Metabolite levels in Arabidopsis seedlings treated with the histone deacetylase inhibitor Ky-2 before and during salt stress

Four-day-old Arabidopsis thaliana Col-0 seedlings grown in liquid half-strength MS medium with sucrose were pretreated for 24 h with 1 µM Ky-2 or left untreated. They were then sampled before salt was added, or 10 h and 24 h after 100 mM NaCl was added. Ky-2 inhibits histone deacetylases, which raises histone acetylation and can activate genes such as the Na+/H+ antiporter SOS1 that help plants exclude sodium. Whole seedlings were profiled by GC-TOF/MS after trimethylsilyl derivatization.

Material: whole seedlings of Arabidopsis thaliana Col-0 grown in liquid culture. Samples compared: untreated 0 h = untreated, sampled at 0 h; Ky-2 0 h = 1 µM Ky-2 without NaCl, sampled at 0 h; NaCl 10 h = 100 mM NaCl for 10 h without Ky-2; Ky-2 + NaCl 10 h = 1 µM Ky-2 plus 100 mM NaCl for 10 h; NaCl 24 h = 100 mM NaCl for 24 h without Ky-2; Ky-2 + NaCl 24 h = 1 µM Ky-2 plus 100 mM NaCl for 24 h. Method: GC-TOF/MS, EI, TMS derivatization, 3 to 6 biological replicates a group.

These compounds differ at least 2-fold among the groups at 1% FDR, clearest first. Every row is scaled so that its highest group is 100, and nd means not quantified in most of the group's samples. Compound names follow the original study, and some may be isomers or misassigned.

molecule,untreated 0 h,Ky-2 0 h,NaCl 10 h,Ky-2 + NaCl 10 h,NaCl 24 h,Ky-2 + NaCl 24 h
Isocitric acid,100,51,85,19,44,30
Quinic acid,13,20,12,50,21,100
Citric acid,100,52,84,22,43,30
Malic acid,100,51,65,24,61,28
Aconitic acid,53,18,100,10,19,4
2-Hydroxyglutaric acid,100,22,16,31,21,6
Glucose 6-phosphate,57,100,58,80,35,82
Threonic acid,47,100,74,53,18,28
Shikimic acid,78,44,100,28,53,28
Phenylalanine,27,73,52,100,37,79
Threonine,32,63,41,83,30,100
2-Oxoglutaric acid,100,25,66,28,80,43
Tyrosine,30,77,69,100,41,94
Raffinose,90,18,32,14,58,100
"2,4-Dihydroxybutanoic acid",100,100,86,53,39,56

Citrate, isocitrate, malate and 2-oxoglutarate are highest in untreated seedlings before salt, and at every time point they are lower with Ky-2 than without it. Phenylalanine, tyrosine and threonine show the opposite pattern and are higher with Ky-2 at each time point. Quinic acid peaks in Ky-2-treated seedlings under salt, most strongly at 24 h.